# Proteome of Synechocystis sp. PCC 6803 relying on Gallionella Form II Rubisco under three CO2/O2 gas feeds

In this Synechocystis sp. PCC 6803 strain, CRISPR interference represses the native rbcLXS Rubisco operon, and the cells depend instead on CbbM, a Form II Rubisco from Gallionella. CbbM is not packaged into carboxysomes and accepts O2 readily, so the strain's growth is sensitive to the CO2/O2 ratio. Cultures were grown in photobioreactors on 5% CO2 without O2, on 5% CO2 with 20% O2, or on 1% CO2 with 21% O2.

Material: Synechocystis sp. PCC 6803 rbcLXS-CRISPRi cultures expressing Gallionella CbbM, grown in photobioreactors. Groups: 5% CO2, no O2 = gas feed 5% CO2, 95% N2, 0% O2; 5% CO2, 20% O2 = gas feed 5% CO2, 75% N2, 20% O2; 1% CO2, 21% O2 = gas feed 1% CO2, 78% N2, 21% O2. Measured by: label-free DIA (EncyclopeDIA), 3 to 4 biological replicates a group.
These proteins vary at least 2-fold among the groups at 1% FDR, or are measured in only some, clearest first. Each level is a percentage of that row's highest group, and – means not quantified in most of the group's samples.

D-alanyl-D-alanine carboxypeptidase (slr1924): 5% CO2, no O2 = 14, 5% CO2, 20% O2 = 11, 1% CO2, 21% O2 = 100; Membrane-associated protein slr1513 (slr1513): 5% CO2, no O2 = 25, 5% CO2, 20% O2 = 11, 1% CO2, 21% O2 = 100; Slr0151 protein (slr0151): 5% CO2, no O2 = 51, 5% CO2, 20% O2 = 100, 1% CO2, 21% O2 = 11; Putative serine protease HtrA (htrA): 5% CO2, no O2 = 54, 5% CO2, 20% O2 = 100, 1% CO2, 21% O2 = 12; Uncharacterized protein (sll7086): 5% CO2, no O2 = 34, 5% CO2, 20% O2 = 14, 1% CO2, 21% O2 = 100; Slr1512 protein (slr1512): 5% CO2, no O2 = 18, 5% CO2, 20% O2 = 21, 1% CO2, 21% O2 = 100; Phosphate import ATP-binding protein PstB 2 (pstB2): 5% CO2, no O2 = 6, 5% CO2, 20% O2 = 100, 1% CO2, 21% O2 = 9; Uncharacterized protein slr1261 (slr1261): 5% CO2, no O2 = 45, 5% CO2, 20% O2 = 100, 1% CO2, 21% O2 = 16; Slr1260 protein (slr1260): 5% CO2, no O2 = 91, 5% CO2, 20% O2 = 100, 1% CO2, 21% O2 = 22; Uncharacterized protein (sll7090): 5% CO2, no O2 = 35, 5% CO2, 20% O2 = 20, 1% CO2, 21% O2 = 100; Ycf23 protein (ycf23): 5% CO2, no O2 = 17, 5% CO2, 20% O2 = 28, 1% CO2, 21% O2 = 100; Slr0376 protein (slr0376): 5% CO2, no O2 = 38, 5% CO2, 20% O2 = 21, 1% CO2, 21% O2 = 100; Sll0376 protein (sll0376): 5% CO2, no O2 = 100, 5% CO2, 20% O2 = 99, 1% CO2, 21% O2 = 11; Slr1259 protein (slr1259): 5% CO2, no O2 = 81, 5% CO2, 20% O2 = 100, 1% CO2, 21% O2 = 24; CRISPR-associated RAMP Cmr3 (sll7089): 5% CO2, no O2 = 22, 5% CO2, 20% O2 = 14, 1% CO2, 21% O2 = 100; NAD(P)H-quinone oxidoreductase chain 5 (ndhF): 5% CO2, no O2 = 37, 5% CO2, 20% O2 = 100, 1% CO2, 21% O2 = 16; Sll0788 protein (sll0788): 5% CO2, no O2 = 63, 5% CO2, 20% O2 = 20, 1% CO2, 21% O2 = 100; Photosystem II assembly protein Psb34 (psb34): 5% CO2, no O2 = 63, 5% CO2, 20% O2 = 100, 1% CO2, 21% O2 = 17; Heme oxygenase 1 (pbsA1): 5% CO2, no O2 = 89, 5% CO2, 20% O2 = 100, 1% CO2, 21% O2 = 29; Photosystem II D2 protein (psbD): 5% CO2, no O2 = 66, 5% CO2, 20% O2 = 100, 1% CO2, 21% O2 = 30; Protochlorophillide reductase 57 kD subunit (bchB): 5% CO2, no O2 = 16, 5% CO2, 20% O2 = 45, 1% CO2, 21% O2 = 100; Slr0476 protein (slr0476): 5% CO2, no O2 = 17, 5% CO2, 20% O2 = 35, 1% CO2, 21% O2 = 100.
Phosphate-binding protein (pstS): 5% CO2, no O2 = 24, 5% CO2, 20% O2 = 24, 1% CO2, 21% O2 = 100; Magnesium-protoporphyrin IX monomethyl ester [oxidative] cyclase 1 (acsF1): 5% CO2, no O2 = 67, 5% CO2, 20% O2 = 100, 1% CO2, 21% O2 = 30; Ssl1533 protein (ssl1533): 5% CO2, no O2 = 64, 5% CO2, 20% O2 = 21, 1% CO2, 21% O2 = 100; Slr8030 protein (slr8030): 5% CO2, no O2 = 55, 5% CO2, 20% O2 = 31, 1% CO2, 21% O2 = 100; Bifunctional NAD(P)H-hydrate repair enzyme Nnr (nnr): 5% CO2, no O2 = 52, 5% CO2, 20% O2 = 31, 1% CO2, 21% O2 = 100; Sll0596 protein (sll0596): 5% CO2, no O2 = 41, 5% CO2, 20% O2 = 31, 1% CO2, 21% O2 = 100; Photosystem II CP43 reaction center protein (psbC): 5% CO2, no O2 = 55, 5% CO2, 20% O2 = 100, 1% CO2, 21% O2 = 32; Photosystem II CP47 reaction center protein (psbB): 5% CO2, no O2 = 56, 5% CO2, 20% O2 = 100, 1% CO2, 21% O2 = 32; CRISPR type III-associated protein domain-containing protein (sll7087): 5% CO2, no O2 = 20, 5% CO2, 20% O2 = 52, 1% CO2, 21% O2 = 100; Cytochrome b6 (petB): 5% CO2, no O2 = 51, 5% CO2, 20% O2 = 100, 1% CO2, 21% O2 = 27; Acetyl-CoA acetyltransferase (phaA): 5% CO2, no O2 = 51, 5% CO2, 20% O2 = 22, 1% CO2, 21% O2 = 100; Probable phosphoketolase (slr0453): 5% CO2, no O2 = 59, 5% CO2, 20% O2 = 35, 1% CO2, 21% O2 = 100; Ssr1528 protein (ssr1528): 5% CO2, no O2 = 31, 5% CO2, 20% O2 = 27, 1% CO2, 21% O2 = 100; Uroporphyrinogen-III C-methyltransferase (cobA): 5% CO2, no O2 = 72, 5% CO2, 20% O2 = 100, 1% CO2, 21% O2 = 28; Sll5081 protein (sll5081): 5% CO2, no O2 = 36, 5% CO2, 20% O2 = 27, 1% CO2, 21% O2 = 100; Photosystem II protein D1 2 (psbA2): 5% CO2, no O2 = 60, 5% CO2, 20% O2 = 100, 1% CO2, 21% O2 = 30; Photosystem I P700 chlorophyll a apoprotein A2 (psaB): 5% CO2, no O2 = 53, 5% CO2, 20% O2 = 100, 1% CO2, 21% O2 = 33; Slr1771 protein (slr1771): 5% CO2, no O2 = 64, 5% CO2, 20% O2 = 26, 1% CO2, 21% O2 = 100; Alpha-D-glucose-1-phosphate cytidylyltransferase (rfbF): 5% CO2, no O2 = 55, 5% CO2, 20% O2 = 35, 1% CO2, 21% O2 = 100; 2-methyl-6-phytyl-1,4-hydroquinone methyltransferase (sll0418): 5% CO2, no O2 = 78, 5% CO2, 20% O2 = 100, 1% CO2, 21% O2 = 30; Uncharacterized protein slr1565 (slr1565): 5% CO2, no O2 = 100, 5% CO2, 20% O2 = 61, 1% CO2, 21% O2 = 30; Glyceraldehyde-3-phosphate dehydrogenase 1 (gap1): 5% CO2, no O2 = 67, 5% CO2, 20% O2 = 38, 1% CO2, 21% O2 = 100.
Precorrin isomerase (slr1467): 5% CO2, no O2 = 30, 5% CO2, 20% O2 = 72, 1% CO2, 21% O2 = 100; Cytochrome b559 subunit alpha (psbE): 5% CO2, no O2 = 59, 5% CO2, 20% O2 = 100, 1% CO2, 21% O2 = 36; Cytochrome f (petA): 5% CO2, no O2 = 56, 5% CO2, 20% O2 = 100, 1% CO2, 21% O2 = 36; Protoporphyrinogen IX oxidase (hemJ): 5% CO2, no O2 = 54, 5% CO2, 20% O2 = 100, 1% CO2, 21% O2 = 29; Short-chain alcohol dehydrogenase family (slr1208): 5% CO2, no O2 = 100, 5% CO2, 20% O2 = 83, 1% CO2, 21% O2 = 39; Uncharacterized WD repeat-containing protein slr1410 (slr1410): 5% CO2, no O2 = 47, 5% CO2, 20% O2 = 37, 1% CO2, 21% O2 = 100; Photosystem I P700 chlorophyll a apoprotein A1 (psaA): 5% CO2, no O2 = 52, 5% CO2, 20% O2 = 100, 1% CO2, 21% O2 = 35; Slr0147 protein (slr0147): 5% CO2, no O2 = 85, 5% CO2, 20% O2 = 100, 1% CO2, 21% O2 = 33; Protein FLAP1 homolog A (flpA): 5% CO2, no O2 = 64, 5% CO2, 20% O2 = 100, 1% CO2, 21% O2 = 38; Protein translocase subunit SecD (secD): 5% CO2, no O2 = 65, 5% CO2, 20% O2 = 100, 1% CO2, 21% O2 = 37; Uncharacterized tRNA/rRNA methyltransferase slr0955 (slr0955): 5% CO2, no O2 = 30, 5% CO2, 20% O2 = 41, 1% CO2, 21% O2 = 100; WD repeat-containing protein slr1409 (slr1409): 5% CO2, no O2 = 51, 5% CO2, 20% O2 = 42, 1% CO2, 21% O2 = 100; Aldehyde reductase AdhA (adhA): 5% CO2, no O2 = 32, 5% CO2, 20% O2 = 51, 1% CO2, 21% O2 = 100; Uncharacterized isomerase slr1019 (slr1019): 5% CO2, no O2 = 51, 5% CO2, 20% O2 = 31, 1% CO2, 21% O2 = 100; Slr5088 protein (slr5088): 5% CO2, no O2 = 68, 5% CO2, 20% O2 = 100, 1% CO2, 21% O2 = 39; Slr7012 protein (slr7012): 5% CO2, no O2 = 36, 5% CO2, 20% O2 = 46, 1% CO2, 21% O2 = 100; Ycf34 gene product (ycf34): 5% CO2, no O2 = 38, 5% CO2, 20% O2 = 40, 1% CO2, 21% O2 = 100; Large ribosomal subunit protein bL20 (rplT): 5% CO2, no O2 = 100, 5% CO2, 20% O2 = 64, 1% CO2, 21% O2 = 35; Slr0680 protein (slr0680): 5% CO2, no O2 = 33, 5% CO2, 20% O2 = 50, 1% CO2, 21% O2 = 100; Photosystem I reaction center subunit XI (psaL): 5% CO2, no O2 = 58, 5% CO2, 20% O2 = 100, 1% CO2, 21% O2 = 39; Iron uptake protein A2 (futA2): 5% CO2, no O2 = 90, 5% CO2, 20% O2 = 39, 1% CO2, 21% O2 = 100; Slr1407 protein (slr1407): 5% CO2, no O2 = 45, 5% CO2, 20% O2 = 37, 1% CO2, 21% O2 = 100.
Cytochrome b6-f complex iron-sulfur subunit 2 (petC2): 5% CO2, no O2 = 53, 5% CO2, 20% O2 = 100, 1% CO2, 21% O2 = 46; carbonic anhydrase (icfA): 5% CO2, no O2 = 40, 5% CO2, 20% O2 = 40, 1% CO2, 21% O2 = 100; Acetoacetyl-CoA reductase (phaB): 5% CO2, no O2 = 72, 5% CO2, 20% O2 = 37, 1% CO2, 21% O2 = 100; Aspartate-semialdehyde dehydrogenase (asd): 5% CO2, no O2 = 77, 5% CO2, 20% O2 = 37, 1% CO2, 21% O2 = 100; Slr1406 protein (slr1406): 5% CO2, no O2 = 47, 5% CO2, 20% O2 = 36, 1% CO2, 21% O2 = 100; Sll5079 protein (sll5079): 5% CO2, no O2 = 51, 5% CO2, 20% O2 = 36, 1% CO2, 21% O2 = 100; Creatinine amidohydrolase (slr0596): 5% CO2, no O2 = 66, 5% CO2, 20% O2 = 40, 1% CO2, 21% O2 = 100; 6-phosphogluconate dehydrogenase, decarboxylating (gnd): 5% CO2, no O2 = 62, 5% CO2, 20% O2 = 38, 1% CO2, 21% O2 = 100; NAD(P)H-quinone oxidoreductase subunit M (ndhM): 5% CO2, no O2 = 38, 5% CO2, 20% O2 = 79, 1% CO2, 21% O2 = 100; HlyB family (hlyB): 5% CO2, no O2 = 74, 5% CO2, 20% O2 = 100, 1% CO2, 21% O2 = 40; Non-heme chloroperoxidase (sll5080): 5% CO2, no O2 = 68, 5% CO2, 20% O2 = 42, 1% CO2, 21% O2 = 100; Sll0783 protein (sll0783): 5% CO2, no O2 = 47, 5% CO2, 20% O2 = 38, 1% CO2, 21% O2 = 100; Glutamate decarboxylase (gad): 5% CO2, no O2 = 57, 5% CO2, 20% O2 = 42, 1% CO2, 21% O2 = 100; Slr0689 protein (slr0689): 5% CO2, no O2 = 74, 5% CO2, 20% O2 = 46, 1% CO2, 21% O2 = 100; Asparagine--tRNA ligase (asnS): 5% CO2, no O2 = 100, 5% CO2, 20% O2 = 41, 1% CO2, 21% O2 = 80; Slr1218 protein (slr1218): 5% CO2, no O2 = 51, 5% CO2, 20% O2 = 40, 1% CO2, 21% O2 = 100; Protein DrgA (drgA): 5% CO2, no O2 = 80, 5% CO2, 20% O2 = 43, 1% CO2, 21% O2 = 100; Putative carboxypeptidase slr1534 (slr1534): 5% CO2, no O2 = 68, 5% CO2, 20% O2 = 46, 1% CO2, 21% O2 = 100; Arabinofuranosidase (abfB): 5% CO2, no O2 = 49, 5% CO2, 20% O2 = 42, 1% CO2, 21% O2 = 100; Slr0708 protein (slr0708): 5% CO2, no O2 = 39, 5% CO2, 20% O2 = 57, 1% CO2, 21% O2 = 100; Uncharacterized sugar kinase slr0537 (slr0537): 5% CO2, no O2 = 100, 5% CO2, 20% O2 = 96, 1% CO2, 21% O2 = 45; Sll5075 protein (sll5075): 5% CO2, no O2 = 59, 5% CO2, 20% O2 = 43, 1% CO2, 21% O2 = 100.
Small ribosomal subunit protein bS1A (rps1A): 5% CO2, no O2 = 99, 5% CO2, 20% O2 = 100, 1% CO2, 21% O2 = 50; Protein MrgA (mrgA): 5% CO2, no O2 = 64, 5% CO2, 20% O2 = 48, 1% CO2, 21% O2 = 100; CyanoQ (psbQ): 5% CO2, no O2 = 43, 5% CO2, 20% O2 = 100, 1% CO2, 21% O2 = 56; Photosystem II lipoprotein Psb27 (psb27): 5% CO2, no O2 = 52, 5% CO2, 20% O2 = 100, 1% CO2, 21% O2 = 48; phosphoglycerate mutase (2,3-diphosphoglycerate-dependent) (sll0395): 5% CO2, no O2 = 66, 5% CO2, 20% O2 = 45, 1% CO2, 21% O2 = 100; Urease subunit alpha (ureC): 5% CO2, no O2 = 66, 5% CO2, 20% O2 = 48, 1% CO2, 21% O2 = 100; Large ribosomal subunit protein uL1 (rplA): 5% CO2, no O2 = 100, 5% CO2, 20% O2 = 77, 1% CO2, 21% O2 = 44; Slr0651 protein (slr0651): 5% CO2, no O2 = 100, 5% CO2, 20% O2 = 79, 1% CO2, 21% O2 = 46; Photosystem I iron-sulfur center (psaC): 5% CO2, no O2 = 58, 5% CO2, 20% O2 = 100, 1% CO2, 21% O2 = 45; Sll1049 protein (sll1049): 5% CO2, no O2 = 100, 5% CO2, 20% O2 = 73, 1% CO2, 21% O2 = 44; CDP-glucose-4,6-dehydratase (rfbG): 5% CO2, no O2 = 74, 5% CO2, 20% O2 = 46, 1% CO2, 21% O2 = 100; Acetolactate synthase (ilvB): 5% CO2, no O2 = 50, 5% CO2, 20% O2 = 44, 1% CO2, 21% O2 = 100; Large ribosomal subunit protein bL9 (rplI): 5% CO2, no O2 = 82, 5% CO2, 20% O2 = 100, 1% CO2, 21% O2 = 45; Large ribosomal subunit protein uL10 (rplJ): 5% CO2, no O2 = 100, 5% CO2, 20% O2 = 88, 1% CO2, 21% O2 = 46; Oxygen-dependent coproporphyrinogen-III oxidase (hemF): 5% CO2, no O2 = 71, 5% CO2, 20% O2 = 100, 1% CO2, 21% O2 = 46; Chloroplast import-associated channel IAP75 (IAP75): 5% CO2, no O2 = 79, 5% CO2, 20% O2 = 100, 1% CO2, 21% O2 = 43; Slr0031 protein (slr0031): 5% CO2, no O2 = 68, 5% CO2, 20% O2 = 47, 1% CO2, 21% O2 = 100; Photosystem I reaction center subunit III (psaF): 5% CO2, no O2 = 50, 5% CO2, 20% O2 = 100, 1% CO2, 21% O2 = 48; Aldehyde decarbonylase (sll0208): 5% CO2, no O2 = 79, 5% CO2, 20% O2 = 100, 1% CO2, 21% O2 = 48; DNA-directed RNA polymerase subunit gamma (rpoC1): 5% CO2, no O2 = 82, 5% CO2, 20% O2 = 100, 1% CO2, 21% O2 = 46; Sll0301 protein (sll0301): 5% CO2, no O2 = 46, 5% CO2, 20% O2 = 79, 1% CO2, 21% O2 = 100; N-acetyl-gamma-glutamyl-phosphate reductase (argC): 5% CO2, no O2 = 77, 5% CO2, 20% O2 = 50, 1% CO2, 21% O2 = 100.
Sll0064 protein (sll0064): 5% CO2, no O2 = 48, 5% CO2, 20% O2 = 55, 1% CO2, 21% O2 = 100; Sll0529 protein (sll0529): 5% CO2, no O2 = 55, 5% CO2, 20% O2 = 50, 1% CO2, 21% O2 = 100; Peptide deformylase (def): 5% CO2, no O2 = 81, 5% CO2, 20% O2 = 100, 1% CO2, 21% O2 = 50; Proline--tRNA ligase (proS): 5% CO2, no O2 = 81, 5% CO2, 20% O2 = 48, 1% CO2, 21% O2 = 100; PilJ protein (pilJ): 5% CO2, no O2 = 49, 5% CO2, 20% O2 = 100, 1% CO2, 21% O2 = 97; Sll1004 protein (sll1004): 5% CO2, no O2 = 81, 5% CO2, 20% O2 = 100, 1% CO2, 21% O2 = 49; Sll1913 protein (sll1913): 5% CO2, no O2 = 52, 5% CO2, 20% O2 = 48, 1% CO2, 21% O2 = 100.

The bicarbonate transporter SbtA (slr1512) and its partner SbtB (slr1513), both part of the inducible carbon-concentrating mechanism, are highest on 1% CO2 with air-level O2, consistent with carbon limitation. Several CRISPR-associated Cmr proteins and the phosphate-binding protein PstS also peak in that condition. Photosystem II core proteins D2, CP43 and CP47 are highest on 5% CO2 with 20% O2. The replicate cultures were grown from three clones of a single transformation, so they are not fully independent.